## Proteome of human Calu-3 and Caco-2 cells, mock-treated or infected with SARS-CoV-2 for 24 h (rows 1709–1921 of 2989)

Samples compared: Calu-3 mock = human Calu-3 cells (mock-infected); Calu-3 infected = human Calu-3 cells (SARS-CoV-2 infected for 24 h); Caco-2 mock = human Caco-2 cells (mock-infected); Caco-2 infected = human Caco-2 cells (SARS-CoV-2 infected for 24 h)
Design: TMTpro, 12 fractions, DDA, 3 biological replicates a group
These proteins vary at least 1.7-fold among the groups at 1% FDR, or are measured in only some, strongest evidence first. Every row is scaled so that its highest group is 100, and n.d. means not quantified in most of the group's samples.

{"gene": "OXCT1", "Calu-3 mock": 100, "Calu-3 infected": 79, "Caco-2 mock": 50, "Caco-2 infected": 48}
{"gene": "L3HYPDH", "Calu-3 mock": 47, "Calu-3 infected": 71, "Caco-2 mock": 94, "Caco-2 infected": 100}
{"gene": "N4BP2", "Calu-3 mock": 50, "Calu-3 infected": 55, "Caco-2 mock": 99, "Caco-2 infected": 100}
{"gene": "L1RE1", "Calu-3 mock": 53, "Calu-3 infected": 53, "Caco-2 mock": 100, "Caco-2 infected": 99}
{"gene": "MEGF8", "Calu-3 mock": 100, "Calu-3 infected": 53, "Caco-2 mock": 46, "Caco-2 infected": 41}
{"gene": "SPG11", "Calu-3 mock": 65, "Calu-3 infected": 100, "Caco-2 mock": 46, "Caco-2 infected": 48}
{"gene": "SZRD1", "Calu-3 mock": 48, "Calu-3 infected": 75, "Caco-2 mock": 98, "Caco-2 infected": 100}
{"gene": "CALB2", "Calu-3 mock": 45, "Calu-3 infected": 100, "Caco-2 mock": 56, "Caco-2 infected": 51}
{"gene": "SET", "Calu-3 mock": 45, "Calu-3 infected": 58, "Caco-2 mock": 100, "Caco-2 infected": 89}
{"gene": "ACACA", "Calu-3 mock": 62, "Calu-3 infected": 100, "Caco-2 mock": 50, "Caco-2 infected": 51}
{"gene": "XYLB", "Calu-3 mock": 50, "Calu-3 infected": 62, "Caco-2 mock": 100, "Caco-2 infected": 91}
{"gene": "GSPT1", "Calu-3 mock": 46, "Calu-3 infected": 100, "Caco-2 mock": 81, "Caco-2 infected": 80}
{"gene": "NPC2", "Calu-3 mock": 100, "Calu-3 infected": 59, "Caco-2 mock": 49, "Caco-2 infected": 49}
{"gene": "BLOC1S4", "Calu-3 mock": 41, "Calu-3 infected": 62, "Caco-2 mock": 100, "Caco-2 infected": 89}
{"gene": "DHFR", "Calu-3 mock": 49, "Calu-3 infected": 80, "Caco-2 mock": 100, "Caco-2 infected": 90}
{"gene": "P4HB", "Calu-3 mock": 100, "Calu-3 infected": 82, "Caco-2 mock": 51, "Caco-2 infected": 53}
{"gene": "IPO4", "Calu-3 mock": 51, "Calu-3 infected": 85, "Caco-2 mock": 100, "Caco-2 infected": 99}
{"gene": "GCN1", "Calu-3 mock": 50, "Calu-3 infected": 88, "Caco-2 mock": 99, "Caco-2 infected": 100}
{"gene": "PTPN12", "Calu-3 mock": 51, "Calu-3 infected": 81, "Caco-2 mock": 97, "Caco-2 infected": 100}
{"gene": "DCBLD1", "Calu-3 mock": 59, "Calu-3 infected": 46, "Caco-2 mock": 94, "Caco-2 infected": 100}
{"gene": "YARS1", "Calu-3 mock": 49, "Calu-3 infected": 100, "Caco-2 mock": 83, "Caco-2 infected": 82}
{"gene": "ROMO1", "Calu-3 mock": 100, "Calu-3 infected": 46, "Caco-2 mock": 69, "Caco-2 infected": 60}
{"gene": "CD151", "Calu-3 mock": 100, "Calu-3 infected": 67, "Caco-2 mock": 46, "Caco-2 infected": 49}
{"gene": "HTATSF1", "Calu-3 mock": 100, "Calu-3 infected": 88, "Caco-2 mock": 52, "Caco-2 infected": 52}
{"gene": "VAMP7", "Calu-3 mock": 100, "Calu-3 infected": 75, "Caco-2 mock": 51, "Caco-2 infected": 53}
{"gene": "TTN", "Calu-3 mock": 32, "Calu-3 infected": 64, "Caco-2 mock": 84, "Caco-2 infected": 100}
{"gene": "ARF1", "Calu-3 mock": 47, "Calu-3 infected": 79, "Caco-2 mock": 97, "Caco-2 infected": 100}
{"gene": "WLS", "Calu-3 mock": 100, "Calu-3 infected": 69, "Caco-2 mock": 55, "Caco-2 infected": 49}
{"gene": "LIPH", "Calu-3 mock": 100, "Calu-3 infected": 71, "Caco-2 mock": 51, "Caco-2 infected": 51}
{"gene": "MAN2C1", "Calu-3 mock": 40, "Calu-3 infected": 67, "Caco-2 mock": 99, "Caco-2 infected": 100}
{"gene": "LPCAT2", "Calu-3 mock": 100, "Calu-3 infected": 82, "Caco-2 mock": 50, "Caco-2 infected": 48}
{"gene": "ADSL", "Calu-3 mock": 50, "Calu-3 infected": 95, "Caco-2 mock": 100, "Caco-2 infected": 100}
{"gene": "ZNF622", "Calu-3 mock": 47, "Calu-3 infected": 64, "Caco-2 mock": 89, "Caco-2 infected": 100}
{"gene": "SRSF9", "Calu-3 mock": 100, "Calu-3 infected": 78, "Caco-2 mock": 51, "Caco-2 infected": 52}
{"gene": "PTGES3", "Calu-3 mock": 49, "Calu-3 infected": 100, "Caco-2 mock": 86, "Caco-2 infected": 84}
{"gene": "DNMT3A", "Calu-3 mock": 66, "Calu-3 infected": 51, "Caco-2 mock": 99, "Caco-2 infected": 100}
{"gene": "MIF", "Calu-3 mock": 29, "Calu-3 infected": 59, "Caco-2 mock": 69, "Caco-2 infected": 100}
{"gene": "MBNL1", "Calu-3 mock": 100, "Calu-3 infected": 100, "Caco-2 mock": 52, "Caco-2 infected": 55}
{"gene": "AGO1", "Calu-3 mock": 91, "Calu-3 infected": 100, "Caco-2 mock": 49, "Caco-2 infected": 52}
{"gene": "MAN1A2", "Calu-3 mock": 100, "Calu-3 infected": 71, "Caco-2 mock": 49, "Caco-2 infected": 45}
{"gene": "MYL6", "Calu-3 mock": 39, "Calu-3 infected": 79, "Caco-2 mock": 92, "Caco-2 infected": 100}
{"gene": "CTPS2", "Calu-3 mock": 47, "Calu-3 infected": 72, "Caco-2 mock": 90, "Caco-2 infected": 100}
{"gene": "STAP2", "Calu-3 mock": 50, "Calu-3 infected": 68, "Caco-2 mock": 100, "Caco-2 infected": 98}
{"gene": "RUNDC1", "Calu-3 mock": 100, "Calu-3 infected": 68, "Caco-2 mock": 47, "Caco-2 infected": 42}
{"gene": "MMP14", "Calu-3 mock": 63, "Calu-3 infected": 49, "Caco-2 mock": 95, "Caco-2 infected": 100}
{"gene": "IDH3G", "Calu-3 mock": 100, "Calu-3 infected": 82, "Caco-2 mock": 52, "Caco-2 infected": 52}
{"gene": "NIT2", "Calu-3 mock": 51, "Calu-3 infected": 79, "Caco-2 mock": 100, "Caco-2 infected": 99}
{"gene": "BTF3", "Calu-3 mock": 49, "Calu-3 infected": 64, "Caco-2 mock": 100, "Caco-2 infected": 94}
{"gene": "USP7", "Calu-3 mock": 100, "Calu-3 infected": 95, "Caco-2 mock": 52, "Caco-2 infected": 54}
{"gene": "PANK4", "Calu-3 mock": 51, "Calu-3 infected": 79, "Caco-2 mock": 100, "Caco-2 infected": 100}
{"gene": "BPNT1", "Calu-3 mock": 51, "Calu-3 infected": 96, "Caco-2 mock": 100, "Caco-2 infected": 95}
{"gene": "TPST2", "Calu-3 mock": 100, "Calu-3 infected": 83, "Caco-2 mock": 41, "Caco-2 infected": 47}
{"gene": "KHDRBS1", "Calu-3 mock": 100, "Calu-3 infected": 79, "Caco-2 mock": 55, "Caco-2 infected": 51}
{"gene": "SZT2", "Calu-3 mock": 100, "Calu-3 infected": 88, "Caco-2 mock": 44, "Caco-2 infected": 43}
{"gene": "UBAP2", "Calu-3 mock": 50, "Calu-3 infected": 58, "Caco-2 mock": 100, "Caco-2 infected": 94}
{"gene": "ARK2N", "Calu-3 mock": 100, "Calu-3 infected": 90, "Caco-2 mock": 47, "Caco-2 infected": 48}
{"gene": "ZNF385A", "Calu-3 mock": 100, "Calu-3 infected": 65, "Caco-2 mock": 58, "Caco-2 infected": 47}
{"gene": "PIN4", "Calu-3 mock": 51, "Calu-3 infected": 71, "Caco-2 mock": 100, "Caco-2 infected": 100}
{"gene": "RRS1", "Calu-3 mock": 100, "Calu-3 infected": 74, "Caco-2 mock": 51, "Caco-2 infected": 55}
{"gene": "TACC2", "Calu-3 mock": 52, "Calu-3 infected": 58, "Caco-2 mock": 100, "Caco-2 infected": 95}
{"gene": "RTF2", "Calu-3 mock": 47, "Calu-3 infected": 50, "Caco-2 mock": 100, "Caco-2 infected": 98}
{"gene": "MRPL24", "Calu-3 mock": 100, "Calu-3 infected": 76, "Caco-2 mock": 49, "Caco-2 infected": 55}
{"gene": "GNB1", "Calu-3 mock": 100, "Calu-3 infected": 76, "Caco-2 mock": 48, "Caco-2 infected": 48}
{"gene": "GSPT2", "Calu-3 mock": 59, "Calu-3 infected": 100, "Caco-2 mock": 51, "Caco-2 infected": 48}
{"gene": "CCDC43", "Calu-3 mock": 47, "Calu-3 infected": 76, "Caco-2 mock": 92, "Caco-2 infected": 100}
{"gene": "HERC5", "Calu-3 mock": 45, "Calu-3 infected": 53, "Caco-2 mock": 69, "Caco-2 infected": 100}
{"gene": "TNPO3", "Calu-3 mock": 48, "Calu-3 infected": 82, "Caco-2 mock": 100, "Caco-2 infected": 97}
{"gene": "PRKCZ", "Calu-3 mock": 49, "Calu-3 infected": 68, "Caco-2 mock": 94, "Caco-2 infected": 100}
{"gene": "MRPL37", "Calu-3 mock": 100, "Calu-3 infected": 81, "Caco-2 mock": 51, "Caco-2 infected": 54}
{"gene": "XXYLT1", "Calu-3 mock": 100, "Calu-3 infected": 88, "Caco-2 mock": 52, "Caco-2 infected": 52}
{"gene": "ACTN4", "Calu-3 mock": 51, "Calu-3 infected": 100, "Caco-2 mock": 47, "Caco-2 infected": 44}
{"gene": "LY75", "Calu-3 mock": 100, "Calu-3 infected": 76, "Caco-2 mock": 52, "Caco-2 infected": 53}
{"gene": "ZMIZ2", "Calu-3 mock": 83, "Calu-3 infected": 100, "Caco-2 mock": 45, "Caco-2 infected": 46}
{"gene": "SSR1", "Calu-3 mock": 100, "Calu-3 infected": 77, "Caco-2 mock": 50, "Caco-2 infected": 52}
{"gene": "BTF3L4", "Calu-3 mock": 47, "Calu-3 infected": 98, "Caco-2 mock": 99, "Caco-2 infected": 100}
{"gene": "PRDX4", "Calu-3 mock": 100, "Calu-3 infected": 81, "Caco-2 mock": 50, "Caco-2 infected": 52}
{"gene": "TSPAN4", "Calu-3 mock": 64, "Calu-3 infected": 48, "Caco-2 mock": 100, "Caco-2 infected": 95}
{"gene": "CPPED1", "Calu-3 mock": 51, "Calu-3 infected": 53, "Caco-2 mock": 100, "Caco-2 infected": 94}
{"gene": "GATA6", "Calu-3 mock": 63, "Calu-3 infected": 50, "Caco-2 mock": 100, "Caco-2 infected": 96}
{"gene": "SERINC3", "Calu-3 mock": 100, "Calu-3 infected": 60, "Caco-2 mock": 52, "Caco-2 infected": 51}
{"gene": "RAB2B", "Calu-3 mock": 100, "Calu-3 infected": 72, "Caco-2 mock": 39, "Caco-2 infected": 43}
{"gene": "MFSD6", "Calu-3 mock": 100, "Calu-3 infected": 98, "Caco-2 mock": 42, "Caco-2 infected": 34}
{"gene": "SVIL", "Calu-3 mock": 100, "Calu-3 infected": 85, "Caco-2 mock": 52, "Caco-2 infected": 53}
{"gene": "METTL5", "Calu-3 mock": 30, "Calu-3 infected": 53, "Caco-2 mock": 100, "Caco-2 infected": 57}
{"gene": "FOXP4", "Calu-3 mock": 61, "Calu-3 infected": 49, "Caco-2 mock": 100, "Caco-2 infected": 100}
{"gene": "B3GALT6", "Calu-3 mock": 100, "Calu-3 infected": 81, "Caco-2 mock": 51, "Caco-2 infected": 53}
{"gene": "AAGAB", "Calu-3 mock": 49, "Calu-3 infected": 65, "Caco-2 mock": 100, "Caco-2 infected": 98}
{"gene": "P3H1", "Calu-3 mock": 100, "Calu-3 infected": 79, "Caco-2 mock": 51, "Caco-2 infected": 56}
{"gene": "SUCLG2", "Calu-3 mock": 100, "Calu-3 infected": 85, "Caco-2 mock": 52, "Caco-2 infected": 52}
{"gene": "NDUFB9", "Calu-3 mock": 100, "Calu-3 infected": 62, "Caco-2 mock": 52, "Caco-2 infected": 52}
{"gene": "UBXN7", "Calu-3 mock": 52, "Calu-3 infected": 67, "Caco-2 mock": 100, "Caco-2 infected": 93}
{"gene": "AAR2", "Calu-3 mock": 52, "Calu-3 infected": 64, "Caco-2 mock": 100, "Caco-2 infected": 100}
{"gene": "CCNB1", "Calu-3 mock": 50, "Calu-3 infected": 60, "Caco-2 mock": 100, "Caco-2 infected": 96}
{"gene": "IGBP1", "Calu-3 mock": 49, "Calu-3 infected": 85, "Caco-2 mock": 100, "Caco-2 infected": 92}
{"gene": "RAB43", "Calu-3 mock": 100, "Calu-3 infected": 83, "Caco-2 mock": 50, "Caco-2 infected": 54}
{"gene": "MAN2B2", "Calu-3 mock": 100, "Calu-3 infected": 70, "Caco-2 mock": 53, "Caco-2 infected": 39}
{"gene": "ALDH4A1", "Calu-3 mock": 100, "Calu-3 infected": 82, "Caco-2 mock": 52, "Caco-2 infected": 53}
{"gene": "KIF21A", "Calu-3 mock": 52, "Calu-3 infected": 65, "Caco-2 mock": 98, "Caco-2 infected": 100}
{"gene": "GOLPH3", "Calu-3 mock": 49, "Calu-3 infected": 58, "Caco-2 mock": 97, "Caco-2 infected": 100}
{"gene": "MARCKS", "Calu-3 mock": 50, "Calu-3 infected": 59, "Caco-2 mock": 92, "Caco-2 infected": 100}
{"gene": "ARFGAP3", "Calu-3 mock": 51, "Calu-3 infected": 66, "Caco-2 mock": 97, "Caco-2 infected": 100}
{"gene": "LDLR", "Calu-3 mock": 100, "Calu-3 infected": 61, "Caco-2 mock": 51, "Caco-2 infected": 52}
{"gene": "PCBP1", "Calu-3 mock": 49, "Calu-3 infected": 74, "Caco-2 mock": 100, "Caco-2 infected": 96}
{"gene": "PRCP", "Calu-3 mock": 60, "Calu-3 infected": 52, "Caco-2 mock": 96, "Caco-2 infected": 100}
{"gene": "PFAS", "Calu-3 mock": 52, "Calu-3 infected": 77, "Caco-2 mock": 100, "Caco-2 infected": 98}
{"gene": "COX7A2L", "Calu-3 mock": 100, "Calu-3 infected": 78, "Caco-2 mock": 53, "Caco-2 infected": 51}
{"gene": "EZH1", "Calu-3 mock": 94, "Calu-3 infected": 100, "Caco-2 mock": 46, "Caco-2 infected": 54}
{"gene": "IKBKG", "Calu-3 mock": 49, "Calu-3 infected": 77, "Caco-2 mock": 99, "Caco-2 infected": 100}
{"gene": "HDAC1", "Calu-3 mock": 100, "Calu-3 infected": 63, "Caco-2 mock": 47, "Caco-2 infected": 45}
{"gene": "MRPL39", "Calu-3 mock": 100, "Calu-3 infected": 79, "Caco-2 mock": 52, "Caco-2 infected": 52}
{"gene": "NT5C3A", "Calu-3 mock": 86, "Calu-3 infected": 100, "Caco-2 mock": 52, "Caco-2 infected": 56}
{"gene": "SERINC5", "Calu-3 mock": 58, "Calu-3 infected": 52, "Caco-2 mock": 100, "Caco-2 infected": 98}
{"gene": "TRIM3", "Calu-3 mock": 51, "Calu-3 infected": 63, "Caco-2 mock": 100, "Caco-2 infected": 98}
{"gene": "PAM16", "Calu-3 mock": 100, "Calu-3 infected": 72, "Caco-2 mock": 52, "Caco-2 infected": 53}
{"gene": "SRPK2", "Calu-3 mock": 50, "Calu-3 infected": 69, "Caco-2 mock": 95, "Caco-2 infected": 100}
{"gene": "CSRP2", "Calu-3 mock": 52, "Calu-3 infected": 61, "Caco-2 mock": 95, "Caco-2 infected": 100}
{"gene": "KRCC1", "Calu-3 mock": 100, "Calu-3 infected": 53, "Caco-2 mock": 44, "Caco-2 infected": 44}
{"gene": "HNRNPUL1", "Calu-3 mock": 100, "Calu-3 infected": 85, "Caco-2 mock": 52, "Caco-2 infected": 54}
{"gene": "OGFOD3", "Calu-3 mock": 100, "Calu-3 infected": 77, "Caco-2 mock": 50, "Caco-2 infected": 54}
{"gene": "CNPY2", "Calu-3 mock": 100, "Calu-3 infected": 82, "Caco-2 mock": 52, "Caco-2 infected": 53}
{"gene": "PPP2CA", "Calu-3 mock": 49, "Calu-3 infected": 63, "Caco-2 mock": 100, "Caco-2 infected": 97}
{"gene": "CBR1", "Calu-3 mock": 51, "Calu-3 infected": 100, "Caco-2 mock": 82, "Caco-2 infected": 80}
{"gene": "ABCF3", "Calu-3 mock": 52, "Calu-3 infected": 90, "Caco-2 mock": 100, "Caco-2 infected": 100}
{"gene": "TXNRD1", "Calu-3 mock": 54, "Calu-3 infected": 100, "Caco-2 mock": 48, "Caco-2 infected": 51}
{"gene": "HSPA13", "Calu-3 mock": 100, "Calu-3 infected": 70, "Caco-2 mock": 50, "Caco-2 infected": 53}
{"gene": "SNX9", "Calu-3 mock": 52, "Calu-3 infected": 73, "Caco-2 mock": 100, "Caco-2 infected": 100}
{"gene": "CTPS1", "Calu-3 mock": 51, "Calu-3 infected": 81, "Caco-2 mock": 94, "Caco-2 infected": 100}
{"gene": "CLU", "Calu-3 mock": 100, "Calu-3 infected": 51, "Caco-2 mock": 57, "Caco-2 infected": 52}
{"gene": "AP5S1", "Calu-3 mock": 50, "Calu-3 infected": 47, "Caco-2 mock": 100, "Caco-2 infected": 87}
{"gene": "MYD88", "Calu-3 mock": 47, "Calu-3 infected": 61, "Caco-2 mock": 83, "Caco-2 infected": 100}
{"gene": "GAMT", "Calu-3 mock": 52, "Calu-3 infected": 59, "Caco-2 mock": 96, "Caco-2 infected": 100}
{"gene": "PSMD9", "Calu-3 mock": 52, "Calu-3 infected": 98, "Caco-2 mock": 99, "Caco-2 infected": 100}
{"gene": "TPBG", "Calu-3 mock": 100, "Calu-3 infected": 87, "Caco-2 mock": 53, "Caco-2 infected": 54}
{"gene": "EIF5", "Calu-3 mock": 49, "Calu-3 infected": 77, "Caco-2 mock": 99, "Caco-2 infected": 100}
{"gene": "SNF8", "Calu-3 mock": 50, "Calu-3 infected": 64, "Caco-2 mock": 100, "Caco-2 infected": 94}
{"gene": "MVK", "Calu-3 mock": 51, "Calu-3 infected": 92, "Caco-2 mock": 100, "Caco-2 infected": 92}
{"gene": "DDX47", "Calu-3 mock": 65, "Calu-3 infected": 53, "Caco-2 mock": 100, "Caco-2 infected": 100}
{"gene": "RRM2B", "Calu-3 mock": 46, "Calu-3 infected": 56, "Caco-2 mock": 100, "Caco-2 infected": 90}
{"gene": "TTC31", "Calu-3 mock": 97, "Calu-3 infected": 100, "Caco-2 mock": 44, "Caco-2 infected": 40}
{"gene": "IREB2", "Calu-3 mock": 52, "Calu-3 infected": 70, "Caco-2 mock": 100, "Caco-2 infected": 99}
{"gene": "PIP5K1A", "Calu-3 mock": 52, "Calu-3 infected": 46, "Caco-2 mock": 95, "Caco-2 infected": 100}
{"gene": "STEAP3", "Calu-3 mock": 100, "Calu-3 infected": 79, "Caco-2 mock": 49, "Caco-2 infected": 49}
{"gene": "TMUB1", "Calu-3 mock": 100, "Calu-3 infected": 83, "Caco-2 mock": 47, "Caco-2 infected": 48}
{"gene": "PFN2", "Calu-3 mock": 42, "Calu-3 infected": 100, "Caco-2 mock": 50, "Caco-2 infected": 52}
{"gene": "HDHD5", "Calu-3 mock": 100, "Calu-3 infected": 91, "Caco-2 mock": 53, "Caco-2 infected": 57}
{"gene": "SLC25A3", "Calu-3 mock": 100, "Calu-3 infected": 83, "Caco-2 mock": 51, "Caco-2 infected": 52}
{"gene": "TM7SF2", "Calu-3 mock": 100, "Calu-3 infected": 76, "Caco-2 mock": 50, "Caco-2 infected": 54}
{"gene": "MRPL47", "Calu-3 mock": 100, "Calu-3 infected": 69, "Caco-2 mock": 52, "Caco-2 infected": 55}
{"gene": "MRPL41", "Calu-3 mock": 100, "Calu-3 infected": 70, "Caco-2 mock": 48, "Caco-2 infected": 48}
{"gene": "MRPL19", "Calu-3 mock": 100, "Calu-3 infected": 77, "Caco-2 mock": 51, "Caco-2 infected": 52}
{"gene": "RBX1", "Calu-3 mock": 52, "Calu-3 infected": 70, "Caco-2 mock": 100, "Caco-2 infected": 98}
{"gene": "ALG1", "Calu-3 mock": 100, "Calu-3 infected": 85, "Caco-2 mock": 53, "Caco-2 infected": 53}
{"gene": "MCTP2", "Calu-3 mock": 100, "Calu-3 infected": 77, "Caco-2 mock": 45, "Caco-2 infected": 49}
{"gene": "MRPL49", "Calu-3 mock": 100, "Calu-3 infected": 69, "Caco-2 mock": 45, "Caco-2 infected": 45}
{"gene": "GPATCH11", "Calu-3 mock": 51, "Calu-3 infected": 60, "Caco-2 mock": 100, "Caco-2 infected": 96}
{"gene": "CWC25", "Calu-3 mock": 100, "Calu-3 infected": 74, "Caco-2 mock": 48, "Caco-2 infected": 51}
{"gene": "STS", "Calu-3 mock": 49, "Calu-3 infected": 53, "Caco-2 mock": 99, "Caco-2 infected": 100}
{"gene": "NISCH", "Calu-3 mock": 51, "Calu-3 infected": 51, "Caco-2 mock": 100, "Caco-2 infected": 98}
{"gene": "HSPA12A", "Calu-3 mock": 52, "Calu-3 infected": 50, "Caco-2 mock": 100, "Caco-2 infected": 99}
{"gene": "TXNDC9", "Calu-3 mock": 53, "Calu-3 infected": 65, "Caco-2 mock": 98, "Caco-2 infected": 100}
{"gene": "PGAM5", "Calu-3 mock": 100, "Calu-3 infected": 82, "Caco-2 mock": 53, "Caco-2 infected": 55}
{"gene": "ANP32B", "Calu-3 mock": 46, "Calu-3 infected": 88, "Caco-2 mock": 100, "Caco-2 infected": 86}
{"gene": "NDUFA10", "Calu-3 mock": 100, "Calu-3 infected": 78, "Caco-2 mock": 50, "Caco-2 infected": 54}
{"gene": "ABCC1", "Calu-3 mock": 100, "Calu-3 infected": 95, "Caco-2 mock": 54, "Caco-2 infected": 55}
{"gene": "ARHGEF17", "Calu-3 mock": 61, "Calu-3 infected": 100, "Caco-2 mock": 49, "Caco-2 infected": 43}
{"gene": "LMNB2", "Calu-3 mock": 100, "Calu-3 infected": 81, "Caco-2 mock": 51, "Caco-2 infected": 51}
{"gene": "MRPL28", "Calu-3 mock": 100, "Calu-3 infected": 73, "Caco-2 mock": 53, "Caco-2 infected": 51}
{"gene": "ECI2", "Calu-3 mock": 100, "Calu-3 infected": 90, "Caco-2 mock": 55, "Caco-2 infected": 53}
{"gene": "ACTR1A", "Calu-3 mock": 52, "Calu-3 infected": 68, "Caco-2 mock": 100, "Caco-2 infected": 96}
{"gene": "EMILIN2", "Calu-3 mock": 51, "Calu-3 infected": 50, "Caco-2 mock": 84, "Caco-2 infected": 100}
{"gene": "PLS1", "Calu-3 mock": 53, "Calu-3 infected": 100, "Caco-2 mock": 57, "Caco-2 infected": 51}
{"gene": "RPE", "Calu-3 mock": 49, "Calu-3 infected": 82, "Caco-2 mock": 100, "Caco-2 infected": 96}
{"gene": "RALBP1", "Calu-3 mock": 51, "Calu-3 infected": 64, "Caco-2 mock": 100, "Caco-2 infected": 95}
{"gene": "ARMH3", "Calu-3 mock": 48, "Calu-3 infected": 100, "Caco-2 mock": 69, "Caco-2 infected": 99}
{"gene": "GINS1", "Calu-3 mock": 51, "Calu-3 infected": 59, "Caco-2 mock": 95, "Caco-2 infected": 100}
{"gene": "CYP51A1", "Calu-3 mock": 100, "Calu-3 infected": 52, "Caco-2 mock": 85, "Caco-2 infected": 90}
{"gene": "TALDO1", "Calu-3 mock": 43, "Calu-3 infected": 100, "Caco-2 mock": 72, "Caco-2 infected": 69}
{"gene": "SLC25A11", "Calu-3 mock": 100, "Calu-3 infected": 86, "Caco-2 mock": 52, "Caco-2 infected": 54}
{"gene": "UBLCP1", "Calu-3 mock": 39, "Calu-3 infected": 100, "Caco-2 mock": 77, "Caco-2 infected": 72}
{"gene": "PRKAG1", "Calu-3 mock": 52, "Calu-3 infected": 79, "Caco-2 mock": 100, "Caco-2 infected": 98}
{"gene": "LAMA5", "Calu-3 mock": 76, "Calu-3 infected": 52, "Caco-2 mock": 95, "Caco-2 infected": 100}
{"gene": "SH3D19", "Calu-3 mock": 51, "Calu-3 infected": 71, "Caco-2 mock": 100, "Caco-2 infected": 97}
{"gene": "PDE4D", "Calu-3 mock": 50, "Calu-3 infected": 73, "Caco-2 mock": 100, "Caco-2 infected": 88}
{"gene": "MOCS1", "Calu-3 mock": 45, "Calu-3 infected": 54, "Caco-2 mock": 97, "Caco-2 infected": 100}
{"gene": "LRP10", "Calu-3 mock": 100, "Calu-3 infected": 46, "Caco-2 mock": 48, "Caco-2 infected": 58}
{"gene": "CCDC25", "Calu-3 mock": 48, "Calu-3 infected": 79, "Caco-2 mock": 98, "Caco-2 infected": 100}
{"gene": "CYB5A", "Calu-3 mock": 100, "Calu-3 infected": 85, "Caco-2 mock": 49, "Caco-2 infected": 51}
{"gene": "SCAF11", "Calu-3 mock": 54, "Calu-3 infected": 55, "Caco-2 mock": 100, "Caco-2 infected": 99}
{"gene": "PHF6", "Calu-3 mock": 100, "Calu-3 infected": 89, "Caco-2 mock": 52, "Caco-2 infected": 54}
{"gene": "WDSUB1", "Calu-3 mock": 51, "Calu-3 infected": 67, "Caco-2 mock": 100, "Caco-2 infected": 96}
{"gene": "SNX1", "Calu-3 mock": 52, "Calu-3 infected": 80, "Caco-2 mock": 99, "Caco-2 infected": 100}
{"gene": "IFI35", "Calu-3 mock": 58, "Calu-3 infected": 100, "Caco-2 mock": 50, "Caco-2 infected": 67}
{"gene": "OTUB2", "Calu-3 mock": 99, "Calu-3 infected": 100, "Caco-2 mock": 75, "Caco-2 infected": 21}
{"gene": "CHUK", "Calu-3 mock": 52, "Calu-3 infected": 69, "Caco-2 mock": 100, "Caco-2 infected": 97}
{"gene": "CHST13", "Calu-3 mock": 61, "Calu-3 infected": 51, "Caco-2 mock": 95, "Caco-2 infected": 100}
{"gene": "CIRBP", "Calu-3 mock": 51, "Calu-3 infected": 54, "Caco-2 mock": 96, "Caco-2 infected": 100}
{"gene": "MAP1B", "Calu-3 mock": 64, "Calu-3 infected": 100, "Caco-2 mock": 45, "Caco-2 infected": 44}
{"gene": "CLTA", "Calu-3 mock": 47, "Calu-3 infected": 51, "Caco-2 mock": 95, "Caco-2 infected": 100}
{"gene": "PRPS1", "Calu-3 mock": 48, "Calu-3 infected": 100, "Caco-2 mock": 59, "Caco-2 infected": 57}
{"gene": "LEF1", "Calu-3 mock": 40, "Calu-3 infected": 37, "Caco-2 mock": 90, "Caco-2 infected": 100}
{"gene": "CRAT", "Calu-3 mock": 100, "Calu-3 infected": 86, "Caco-2 mock": 53, "Caco-2 infected": 52}
{"gene": "PCLAF", "Calu-3 mock": 67, "Calu-3 infected": 49, "Caco-2 mock": 93, "Caco-2 infected": 100}
{"gene": "ARHGAP18", "Calu-3 mock": 59, "Calu-3 infected": 100, "Caco-2 mock": 54, "Caco-2 infected": 53}
{"gene": "ISOC1", "Calu-3 mock": 52, "Calu-3 infected": 73, "Caco-2 mock": 100, "Caco-2 infected": 94}
{"gene": "HSPA4", "Calu-3 mock": 51, "Calu-3 infected": 86, "Caco-2 mock": 95, "Caco-2 infected": 100}
{"gene": "NSDHL", "Calu-3 mock": 100, "Calu-3 infected": 77, "Caco-2 mock": 53, "Caco-2 infected": 56}
{"gene": "AIFM1", "Calu-3 mock": 100, "Calu-3 infected": 85, "Caco-2 mock": 51, "Caco-2 infected": 54}
{"gene": "KIF1A", "Calu-3 mock": 70, "Calu-3 infected": 100, "Caco-2 mock": 50, "Caco-2 infected": 53}
{"gene": "PAPSS1", "Calu-3 mock": 52, "Calu-3 infected": 72, "Caco-2 mock": 96, "Caco-2 infected": 100}
{"gene": "PAGE4", "Calu-3 mock": 42, "Calu-3 infected": 39, "Caco-2 mock": 100, "Caco-2 infected": 83}
{"gene": "ABHD16A", "Calu-3 mock": 100, "Calu-3 infected": 83, "Caco-2 mock": 51, "Caco-2 infected": 57}
{"gene": "EHD2", "Calu-3 mock": 97, "Calu-3 infected": 100, "Caco-2 mock": 49, "Caco-2 infected": 51}
{"gene": "RDH14", "Calu-3 mock": 100, "Calu-3 infected": 86, "Caco-2 mock": 51, "Caco-2 infected": 54}